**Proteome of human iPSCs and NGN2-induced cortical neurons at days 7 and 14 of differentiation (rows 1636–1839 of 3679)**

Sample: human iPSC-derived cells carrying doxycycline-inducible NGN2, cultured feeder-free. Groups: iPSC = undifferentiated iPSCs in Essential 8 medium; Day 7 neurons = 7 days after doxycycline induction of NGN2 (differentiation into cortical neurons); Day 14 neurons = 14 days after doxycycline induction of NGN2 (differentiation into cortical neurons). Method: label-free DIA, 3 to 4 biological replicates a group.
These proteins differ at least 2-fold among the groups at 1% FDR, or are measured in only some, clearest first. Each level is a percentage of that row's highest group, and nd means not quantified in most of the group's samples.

RPSA, Small ribosomal subunit protein uS2 | iPSC = 100, Day 7 neurons = 41, Day 14 neurons = 33
ZBED1, E3 SUMO-protein ligase ZBED1 | iPSC = 100, Day 7 neurons = 23, Day 14 neurons = 44
EIF4B, Eukaryotic translation initiation factor 4B | iPSC = 100, Day 7 neurons = 50, Day 14 neurons = 34
ETFB, Electron transfer flavoprotein subunit beta | iPSC = 36, Day 7 neurons = 99, Day 14 neurons = 100
EIF3B, Eukaryotic translation initiation factor 3 subunit B | iPSC = 100, Day 7 neurons = 49, Day 14 neurons = 39
RHPN2, Rhophilin-2 | iPSC = 100, Day 7 neurons = 27, Day 14 neurons = 33
CDK14, Cyclin-dependent kinase 14 | iPSC = 34, Day 7 neurons = 100, Day 14 neurons = 81
NT5DC1, 5'-nucleotidase domain-containing protein 1 | iPSC = 100, Day 7 neurons = 32, Day 14 neurons = 30
ZNF813, Zinc finger protein 813 | iPSC = 100, Day 7 neurons = 20, Day 14 neurons = 29
DMAC2L, ATP synthase subunit s, mitochondrial | iPSC = 33, Day 7 neurons = 84, Day 14 neurons = 100
RPL23A, Large ribosomal subunit protein uL23 | iPSC = 100, Day 7 neurons = 45, Day 14 neurons = 34
LAMB1, Laminin subunit beta-1 | iPSC = 100, Day 7 neurons = 38, Day 14 neurons = 41
RPL10A, Large ribosomal subunit protein uL1 | iPSC = 100, Day 7 neurons = 51, Day 14 neurons = 38
TOM1L1, TOM1-like protein 1 | iPSC = 100, Day 7 neurons = nd, Day 14 neurons = 23
VAC14, Protein VAC14 homolog | iPSC = 38, Day 7 neurons = 91, Day 14 neurons = 100
CARMIL1, F-actin-uncapping protein LRRC16A | iPSC = 100, Day 7 neurons = 47, Day 14 neurons = 30
TBC1D17, TBC1 domain family member 17 | iPSC = 39, Day 7 neurons = 96, Day 14 neurons = 100
EXOC2, Exocyst complex component 2 | iPSC = 40, Day 7 neurons = 92, Day 14 neurons = 100
CWF19L2, CWF19-like protein 2 | iPSC = 100, Day 7 neurons = 37, Day 14 neurons = 33
DDX51, ATP-dependent RNA helicase DDX51 | iPSC = 100, Day 7 neurons = 35, Day 14 neurons = 32
PSMG4, Proteasome assembly chaperone 4 | iPSC = 100, Day 7 neurons = 49, Day 14 neurons = 29
SYF2, Pre-mRNA-splicing factor SYF2 | iPSC = 100, Day 7 neurons = 31, Day 14 neurons = 30
ACO1, Cytoplasmic aconitate hydratase | iPSC = 100, Day 7 neurons = 45, Day 14 neurons = 38
ANKRD10, Ankyrin repeat domain-containing protein 10 | iPSC = 100, Day 7 neurons = 20, Day 14 neurons = 21
RAD21, Double-strand-break repair protein rad21 homolog | iPSC = 100, Day 7 neurons = 36, Day 14 neurons = 35
SNW1, SNW domain-containing protein 1 | iPSC = 100, Day 7 neurons = 42, Day 14 neurons = 33
FAM219A, Protein FAM219A | iPSC = 27, Day 7 neurons = 100, Day 14 neurons = 93
PRKAG2, 5'-AMP-activated protein kinase subunit gamma-2 | iPSC = 37, Day 7 neurons = 82, Day 14 neurons = 100
ANXA3, Annexin A3 | iPSC = 100, Day 7 neurons = 49, Day 14 neurons = 36
CACNA2D2, Voltage-dependent calcium channel subunit alpha-2/delta-2 | iPSC = 37, Day 7 neurons = 36, Day 14 neurons = 100
FNBP4, Formin-binding protein 4 | iPSC = 100, Day 7 neurons = 32, Day 14 neurons = 35
MMTAG2, Multiple myeloma tumor-associated protein 2 | iPSC = 100, Day 7 neurons = 31, Day 14 neurons = 40
KIF1A, Kinesin-like protein KIF1A | iPSC = 39, Day 7 neurons = 92, Day 14 neurons = 100
TRAPPC6B, Trafficking protein particle complex subunit 6B | iPSC = 38, Day 7 neurons = 100, Day 14 neurons = 84
IPO11, Importin-11 | iPSC = 100, Day 7 neurons = 34, Day 14 neurons = 36
TTC5, Tetratricopeptide repeat protein 5 | iPSC = 34, Day 7 neurons = 100, Day 14 neurons = 98
KDM2B, Lysine-specific demethylase 2B | iPSC = 100, Day 7 neurons = 31, Day 14 neurons = 40
RTCA, RNA 3'-terminal phosphate cyclase | iPSC = 34, Day 7 neurons = 100, Day 14 neurons = 79
LLPH, Protein LLP homolog | iPSC = 100, Day 7 neurons = 21, Day 14 neurons = 19
BYSL, Bystin | iPSC = 100, Day 7 neurons = 37, Day 14 neurons = 37
DGUOK, Deoxyguanosine kinase, mitochondrial | iPSC = 31, Day 7 neurons = 87, Day 14 neurons = 100
LRRC1, Leucine-rich repeat-containing protein 1 | iPSC = 100, Day 7 neurons = nd, Day 14 neurons = 17
FMC1, Protein FMC1 homolog | iPSC = 35, Day 7 neurons = 82, Day 14 neurons = 100
GBE1, 1,4-alpha-glucan-branching enzyme | iPSC = 35, Day 7 neurons = 100, Day 14 neurons = 98
ALDH6A1, Methylmalonate-semialdehyde/malonate-semialdehyde dehydrogenase [acylating], mitochondrial | iPSC = 40, Day 7 neurons = 87, Day 14 neurons = 100
LRP4, Low-density lipoprotein receptor-related protein 4 | iPSC = 100, Day 7 neurons = nd, Day 14 neurons = 27
ENPP1, Ectonucleotide pyrophosphatase/phosphodiesterase family member 1 | iPSC = 100, Day 7 neurons = 37, Day 14 neurons = 39
MT-CO3, Cytochrome c oxidase subunit 3 | iPSC = 32, Day 7 neurons = 56, Day 14 neurons = 100
CCDC90B, Coiled-coil domain-containing protein 90B, mitochondrial | iPSC = 31, Day 7 neurons = 82, Day 14 neurons = 100
SORBS1, Sorbin and SH3 domain-containing protein 1 | iPSC = 32, Day 7 neurons = 100, Day 14 neurons = 46
RPL12, Large ribosomal subunit protein uL11 | iPSC = 100, Day 7 neurons = 41, Day 14 neurons = 33
ANTXR1, Anthrax toxin receptor 1 | iPSC = 100, Day 7 neurons = 10, Day 14 neurons = 40
ARHGAP39, Rho GTPase-activating protein 39 | iPSC = 30, Day 7 neurons = 64, Day 14 neurons = 100
PPAT, Amidophosphoribosyltransferase | iPSC = 100, Day 7 neurons = 38, Day 14 neurons = 37
SWAP70, Switch-associated protein 70 | iPSC = 100, Day 7 neurons = 42, Day 14 neurons = 36
ACY1, Aminoacylase-1 | iPSC = 100, Day 7 neurons = 98, Day 14 neurons = 38
ZC3H11A, Zinc finger CCCH domain-containing protein 11A | iPSC = 100, Day 7 neurons = 37, Day 14 neurons = 37
HEATR1, HEAT repeat-containing protein 1 | iPSC = 100, Day 7 neurons = 36, Day 14 neurons = 36
UBE2L6, Ubiquitin/ISG15-conjugating enzyme E2 L6 | iPSC = 30, Day 7 neurons = 100, Day 14 neurons = 92
VANGL2, Vang-like protein 2 | iPSC = 38, Day 7 neurons = 63, Day 14 neurons = 100
EIF2AK4, eIF-2-alpha kinase GCN2 | iPSC = 100, Day 7 neurons = 34, Day 14 neurons = 46
PRDX1, Peroxiredoxin-1 | iPSC = 49, Day 7 neurons = 100, Day 14 neurons = 39
CHTF8, Chromosome transmission fidelity protein 8 homolog | iPSC = 100, Day 7 neurons = nd, Day 14 neurons = 25
NOL4L, Nucleolar protein 4-like | iPSC = 33, Day 7 neurons = 100, Day 14 neurons = 70
KDM4B, Lysine-specific demethylase 4B | iPSC = 34, Day 7 neurons = 100, Day 14 neurons = 90
RPL5, Large ribosomal subunit protein uL18 | iPSC = 100, Day 7 neurons = 42, Day 14 neurons = 33
TMEM68, DGAT1/2-independent enzyme synthesizing storage lipids | iPSC = 32, Day 7 neurons = 81, Day 14 neurons = 100
FAAH, Fatty-acid amide hydrolase 1 | iPSC = 48, Day 7 neurons = 31, Day 14 neurons = 100
SNUPN, Snurportin-1 | iPSC = 100, Day 7 neurons = 25, Day 14 neurons = 29
SLC5A3, Sodium/myo-inositol cotransporter | iPSC = 33, Day 7 neurons = 100, Day 14 neurons = 99
ANKIB1, Ankyrin repeat and IBR domain-containing protein 1 | iPSC = 26, Day 7 neurons = 86, Day 14 neurons = 100
GSE1, Genetic suppressor element 1 | iPSC = 100, Day 7 neurons = 56, Day 14 neurons = 30
BCS1L, Mitochondrial chaperone BCS1 | iPSC = 33, Day 7 neurons = 99, Day 14 neurons = 100
METAP2, Methionine aminopeptidase 2 | iPSC = 100, Day 7 neurons = 42, Day 14 neurons = 36
RAB30, Ras-related protein Rab-30 | iPSC = 31, Day 7 neurons = 85, Day 14 neurons = 100
WRAP53, Telomerase Cajal body protein 1 | iPSC = 100, Day 7 neurons = 28, Day 14 neurons = 32
MTRES1, Mitochondrial transcription rescue factor 1 | iPSC = 26, Day 7 neurons = 61, Day 14 neurons = 100
NDUFS7, NADH dehydrogenase [ubiquinone] iron-sulfur protein 7, mitochondrial | iPSC = 37, Day 7 neurons = 91, Day 14 neurons = 100
SPAG7, Sperm-associated antigen 7 | iPSC = 100, Day 7 neurons = 38, Day 14 neurons = 33
C8orf33, UPF0488 protein C8orf33 | iPSC = 100, Day 7 neurons = 29, Day 14 neurons = 40
SEMA4B, Semaphorin-4B | iPSC = 100, Day 7 neurons = nd, Day 14 neurons = 31
AAAS, Aladin | iPSC = 100, Day 7 neurons = 39, Day 14 neurons = 37
SLC9A6, Sodium/hydrogen exchanger 6 | iPSC = 34, Day 7 neurons = 74, Day 14 neurons = 100
CBR1, Carbonyl reductase [NADPH] 1 | iPSC = 100, Day 7 neurons = 46, Day 14 neurons = 36
EXOSC7, Exosome complex component RRP42 | iPSC = 100, Day 7 neurons = 42, Day 14 neurons = 32
GNL2, Nucleolar GTP-binding protein 2 | iPSC = 100, Day 7 neurons = 35, Day 14 neurons = 38
NUDT1, Oxidized purine nucleoside triphosphate hydrolase | iPSC = 100, Day 7 neurons = 36, Day 14 neurons = 38
FAM98A, Protein FAM98A | iPSC = 100, Day 7 neurons = 63, Day 14 neurons = 35
NDUFA9, NADH dehydrogenase [ubiquinone] 1 alpha subcomplex subunit 9, mitochondrial | iPSC = 41, Day 7 neurons = 87, Day 14 neurons = 100
HTATIP2, Protein HTATIP2 | iPSC = 100, Day 7 neurons = 39, Day 14 neurons = 37
RBBP7, Histone-binding protein RBBP7 | iPSC = 100, Day 7 neurons = 44, Day 14 neurons = 39
IGLON5, IgLON family member 5 | iPSC = 30, Day 7 neurons = 34, Day 14 neurons = 100
PMF1, Polyamine-modulated factor 1 | iPSC = 100, Day 7 neurons = 33, Day 14 neurons = 48
TUBB, Tubulin beta chain | iPSC = 38, Day 7 neurons = 98, Day 14 neurons = 100
ARL3, ADP-ribosylation factor-like protein 3 | iPSC = 35, Day 7 neurons = 100, Day 14 neurons = 89
IMPA1, Inositol monophosphatase 1 | iPSC = 32, Day 7 neurons = 100, Day 14 neurons = 78
CXADR, Coxsackievirus and adenovirus receptor | iPSC = 34, Day 7 neurons = 81, Day 14 neurons = 100
EEF2, Elongation factor 2 | iPSC = 100, Day 7 neurons = 48, Day 14 neurons = 38
USP47, Ubiquitin carboxyl-terminal hydrolase 47 | iPSC = 41, Day 7 neurons = 99, Day 14 neurons = 100
MGA, MAX gene-associated protein | iPSC = 100, Day 7 neurons = 29, Day 14 neurons = 32
EZH2, Histone-lysine N-methyltransferase EZH2 | iPSC = 100, Day 7 neurons = 34, Day 14 neurons = 31
RAB33A, Ras-related protein Rab-33A | iPSC = 24, Day 7 neurons = 42, Day 14 neurons = 100
CARMIL2, Capping protein, Arp2/3 and myosin-I linker protein 2 | iPSC = 28, Day 7 neurons = 49, Day 14 neurons = 100
MON1A, Vacuolar fusion protein MON1 homolog A | iPSC = 24, Day 7 neurons = 72, Day 14 neurons = 100
VASP, Vasodilator-stimulated phosphoprotein | iPSC = 100, Day 7 neurons = 55, Day 14 neurons = 32
GINS1, DNA replication complex GINS protein PSF1 | iPSC = 100, Day 7 neurons = nd, Day 14 neurons = 29
KIAA1217, Sickle tail protein homolog | iPSC = 100, Day 7 neurons = nd, Day 14 neurons = 25
NHERF2, Na(+)/H(+) exchange regulatory cofactor NHE-RF2 | iPSC = 100, Day 7 neurons = 24, Day 14 neurons = 55
AP1G2, AP-1 complex subunit gamma-like 2 | iPSC = 100, Day 7 neurons = 25, Day 14 neurons = nd
EXOC4, Exocyst complex component 4 | iPSC = 40, Day 7 neurons = 94, Day 14 neurons = 100
UBXN6, UBX domain-containing protein 6 | iPSC = 36, Day 7 neurons = 86, Day 14 neurons = 100
RPL31, Large ribosomal subunit protein eL31 | iPSC = 100, Day 7 neurons = 46, Day 14 neurons = 38
TMX3, Protein disulfide-isomerase TMX3 | iPSC = 37, Day 7 neurons = 97, Day 14 neurons = 100
ECPAS, Proteasome adapter and scaffold protein ECM29 | iPSC = 100, Day 7 neurons = 43, Day 14 neurons = 42
SCAPER, S phase cyclin A-associated protein in the endoplasmic reticulum | iPSC = 31, Day 7 neurons = 100, Day 14 neurons = 74
NOL12, Nucleolar protein 12 | iPSC = 100, Day 7 neurons = 23, Day 14 neurons = 28
CRYM, Ketimine reductase mu-crystallin | iPSC = 100, Day 7 neurons = 25, Day 14 neurons = nd
SUN1, SUN domain-containing protein 1 | iPSC = 36, Day 7 neurons = 100, Day 14 neurons = 100
FHIT, Bis(5'-adenosyl)-triphosphatase | iPSC = 21, Day 7 neurons = 100, Day 14 neurons = 96
CARS2, Probable cysteine--tRNA ligase, mitochondrial | iPSC = 34, Day 7 neurons = 90, Day 14 neurons = 100
VLDLR, Very low-density lipoprotein receptor | iPSC = 27, Day 7 neurons = 100, Day 14 neurons = 76
RANGRF, Ran guanine nucleotide release factor | iPSC = 100, Day 7 neurons = 39, Day 14 neurons = 31
RGS7, Regulator of G-protein signaling 7 | iPSC = nd, Day 7 neurons = 26, Day 14 neurons = 100
CECR2, Chromatin remodeling regulator CECR2 | iPSC = 100, Day 7 neurons = 55, Day 14 neurons = 37
RSL24D1, Probable ribosome biogenesis protein RLP24 | iPSC = 100, Day 7 neurons = 31, Day 14 neurons = 29
SOX2, Transcription factor SOX-2 | iPSC = 100, Day 7 neurons = nd, Day 14 neurons = 26
CA2, Carbonic anhydrase 2 | iPSC = 100, Day 7 neurons = 35, Day 14 neurons = 31
GSK3A, Glycogen synthase kinase-3 alpha | iPSC = 37, Day 7 neurons = 99, Day 14 neurons = 100
EIF2AK3, Eukaryotic translation initiation factor 2-alpha kinase 3 | iPSC = 35, Day 7 neurons = 100, Day 14 neurons = 93
HSPB1, Heat shock protein beta-1 | iPSC = 100, Day 7 neurons = 44, Day 14 neurons = 33
POLR2G, DNA-directed RNA polymerase II subunit RPB7 | iPSC = 100, Day 7 neurons = 40, Day 14 neurons = 30
EXOC3, Exocyst complex component 3 | iPSC = 40, Day 7 neurons = 94, Day 14 neurons = 100
EIF1, Eukaryotic translation initiation factor 1 | iPSC = 100, Day 7 neurons = 74, Day 14 neurons = 35
ST7, Suppressor of tumorigenicity 7 protein | iPSC = 34, Day 7 neurons = 100, Day 14 neurons = 91
GPRIN3, G protein-regulated inducer of neurite outgrowth 3 | iPSC = nd, Day 7 neurons = 100, Day 14 neurons = 31
DCTN6, Dynactin subunit 6 | iPSC = 31, Day 7 neurons = 100, Day 14 neurons = 78
PHF23, PHD finger protein 23 | iPSC = 100, Day 7 neurons = 39, Day 14 neurons = 29
MEAK7, MTOR-associated protein MEAK7 | iPSC = 36, Day 7 neurons = 79, Day 14 neurons = 100
PPP2R5A, Serine/threonine-protein phosphatase 2A 56 kDa regulatory subunit alpha isoform | iPSC = 100, Day 7 neurons = 33, Day 14 neurons = 26
LAMA1, Laminin subunit alpha-1 | iPSC = 100, Day 7 neurons = 22, Day 14 neurons = 99
UBA1, Ubiquitin-like modifier-activating enzyme 1 | iPSC = 37, Day 7 neurons = 100, Day 14 neurons = 90
FERRY3, Ferry endosomal RAB5 effector complex subunit 3 | iPSC = 32, Day 7 neurons = 100, Day 14 neurons = 84
UGP2, UTP--glucose-1-phosphate uridylyltransferase | iPSC = 100, Day 7 neurons = 49, Day 14 neurons = 35
PCCB, Propionyl-CoA carboxylase beta chain, mitochondrial | iPSC = 39, Day 7 neurons = 100, Day 14 neurons = 100
PCDHGB6, Protocadherin gamma-B6 | iPSC = 29, Day 7 neurons = 64, Day 14 neurons = 100
VDAC3, Non-selective voltage-gated ion channel VDAC3 | iPSC = 38, Day 7 neurons = 78, Day 14 neurons = 100
APPL2, DCC-interacting protein 13-beta | iPSC = 34, Day 7 neurons = 77, Day 14 neurons = 100
ACADS, Short-chain specific acyl-CoA dehydrogenase, mitochondrial | iPSC = 28, Day 7 neurons = 100, Day 14 neurons = 87
TBCB, Tubulin-folding cofactor B | iPSC = 35, Day 7 neurons = 100, Day 14 neurons = 91
PCMT1, Protein-L-isoaspartate(D-aspartate) O-methyltransferase | iPSC = 34, Day 7 neurons = 100, Day 14 neurons = 91
UTP4, U3 small nucleolar RNA-associated protein 4 homolog | iPSC = 100, Day 7 neurons = 40, Day 14 neurons = 40
NAT14, Probable N-acetyltransferase 14 | iPSC = 38, Day 7 neurons = 94, Day 14 neurons = 100
ARL8B, ADP-ribosylation factor-like protein 8B | iPSC = 30, Day 7 neurons = 77, Day 14 neurons = 100
TUT1, Speckle targeted PIP5K1A-regulated poly(A) polymerase | iPSC = 100, Day 7 neurons = 30, Day 14 neurons = 41
AARSD1, Alanyl-tRNA editing protein Aarsd1 | iPSC = 41, Day 7 neurons = 100, Day 14 neurons = 96
RHBDD2, Rhomboid domain-containing protein 2 | iPSC = 29, Day 7 neurons = 79, Day 14 neurons = 100
VPS50, Syndetin | iPSC = 37, Day 7 neurons = 100, Day 14 neurons = 99
SLC30A7, Zinc transporter 7 | iPSC = 31, Day 7 neurons = 96, Day 14 neurons = 100
RBM38, RNA-binding protein 38 | iPSC = 100, Day 7 neurons = 23, Day 14 neurons = 17
ORC3, Origin recognition complex subunit 3 | iPSC = 100, Day 7 neurons = 35, Day 14 neurons = 41
ABT1, Activator of basal transcription 1 | iPSC = 100, Day 7 neurons = 29, Day 14 neurons = 36
BLMH, Bleomycin hydrolase | iPSC = 36, Day 7 neurons = 100, Day 14 neurons = 69
RALB, Ras-related protein Ral-B | iPSC = 39, Day 7 neurons = 79, Day 14 neurons = 100
PPP3CB, Serine/threonine-protein phosphatase 2B catalytic subunit beta isoform | iPSC = 31, Day 7 neurons = 91, Day 14 neurons = 100
DGKQ, Diacylglycerol kinase theta | iPSC = 27, Day 7 neurons = 61, Day 14 neurons = 100
VPS11, Vacuolar protein sorting-associated protein 11 homolog | iPSC = 40, Day 7 neurons = 91, Day 14 neurons = 100
TMEM200A, Transmembrane protein 200A | iPSC = 24, Day 7 neurons = 58, Day 14 neurons = 100
CNTNAP5, Contactin-associated protein-like 5 | iPSC = nd, Day 7 neurons = 31, Day 14 neurons = 100
IDE, Insulin-degrading enzyme | iPSC = 100, Day 7 neurons = 50, Day 14 neurons = 39
BNC2, Zinc finger protein basonuclin-2 | iPSC = 100, Day 7 neurons = nd, Day 14 neurons = 20
RFC3, Replication factor C subunit 3 | iPSC = 100, Day 7 neurons = 36, Day 14 neurons = 50
DGKE, Diacylglycerol kinase epsilon | iPSC = 28, Day 7 neurons = 66, Day 14 neurons = 100
GRAMD4, GRAM domain-containing protein 4 | iPSC = 27, Day 7 neurons = 68, Day 14 neurons = 100
PIR, Pirin | iPSC = 100, Day 7 neurons = 60, Day 14 neurons = 33
TMEM63B, Mechanosensitive cation channel TMEM63B | iPSC = 30, Day 7 neurons = 85, Day 14 neurons = 100
NDUFA12, NADH dehydrogenase [ubiquinone] 1 alpha subcomplex subunit 12 | iPSC = 38, Day 7 neurons = 86, Day 14 neurons = 100
MT-ND1, NADH-ubiquinone oxidoreductase chain 1 | iPSC = 35, Day 7 neurons = 82, Day 14 neurons = 100
ZNF324B, Zinc finger protein 324B | iPSC = 17, Day 7 neurons = 100, Day 14 neurons = 96
GFRA2, GDNF family receptor alpha-2 | iPSC = 46, Day 7 neurons = 36, Day 14 neurons = 100
IPO13, Importin-13 | iPSC = 31, Day 7 neurons = 100, Day 14 neurons = 80
DYNC1I1, Cytoplasmic dynein 1 intermediate chain 1 | iPSC = 24, Day 7 neurons = 77, Day 14 neurons = 100
NKIRAS2, NF-kappa-B inhibitor-interacting Ras-like protein 2 | iPSC = 40, Day 7 neurons = 93, Day 14 neurons = 100
HS6ST1, Heparan-sulfate 6-O-sulfotransferase 1 | iPSC = 28, Day 7 neurons = 70, Day 14 neurons = 100
ADAM17, Disintegrin and metalloproteinase domain-containing protein 17 | iPSC = 100, Day 7 neurons = 27, Day 14 neurons = 25
SAP30BP, SAP30-binding protein | iPSC = 100, Day 7 neurons = 44, Day 14 neurons = 37
NRDC, Nardilysin | iPSC = 100, Day 7 neurons = 53, Day 14 neurons = 38
CCN2, CCN family member 2 | iPSC = 25, Day 7 neurons = nd, Day 14 neurons = 100
HMGCS1, Hydroxymethylglutaryl-CoA synthase, cytoplasmic | iPSC = 100, Day 7 neurons = 46, Day 14 neurons = 38
SSBP2, Single-stranded DNA-binding protein 2 | iPSC = 37, Day 7 neurons = 100, Day 14 neurons = 64
TMEM35B, Transmembrane protein 35B | iPSC = 100, Day 7 neurons = nd, Day 14 neurons = 13
MARK4, MAP/microtubule affinity-regulating kinase 4 | iPSC = 29, Day 7 neurons = 75, Day 14 neurons = 100
SEL1L, Protein sel-1 homolog 1 | iPSC = 37, Day 7 neurons = 88, Day 14 neurons = 100
PAK2, Serine/threonine-protein kinase PAK 2 | iPSC = 38, Day 7 neurons = 100, Day 14 neurons = 96
TBC1D4, TBC1 domain family member 4 | iPSC = 100, Day 7 neurons = 34, Day 14 neurons = 38
SHROOM3, Protein Shroom3 | iPSC = 100, Day 7 neurons = 25, Day 14 neurons = 29
FMR1, Fragile X messenger ribonucleoprotein 1 | iPSC = 37, Day 7 neurons = 100, Day 14 neurons = 78
CWC27, Spliceosome-associated protein CWC27 homolog | iPSC = 100, Day 7 neurons = 31, Day 14 neurons = 33
SLC25A11, Mitochondrial 2-oxoglutarate/malate carrier protein | iPSC = 34, Day 7 neurons = 88, Day 14 neurons = 100
HDHD2, Haloacid dehalogenase-like hydrolase domain-containing protein 2 | iPSC = 36, Day 7 neurons = 100, Day 14 neurons = 79
SLC12A7, Solute carrier family 12 member 7 | iPSC = 38, Day 7 neurons = 87, Day 14 neurons = 100
COQ7, NADPH-dependent 3-demethoxyubiquinone 3-hydroxylase, mitochondrial | iPSC = 37, Day 7 neurons = 95, Day 14 neurons = 100
NIPSNAP2, Protein NipSnap homolog 2 | iPSC = 37, Day 7 neurons = 84, Day 14 neurons = 100
MVK, Mevalonate kinase | iPSC = 38, Day 7 neurons = 90, Day 14 neurons = 100
LAMP2, Lysosome-associated membrane glycoprotein 2 | iPSC = 39, Day 7 neurons = 97, Day 14 neurons = 100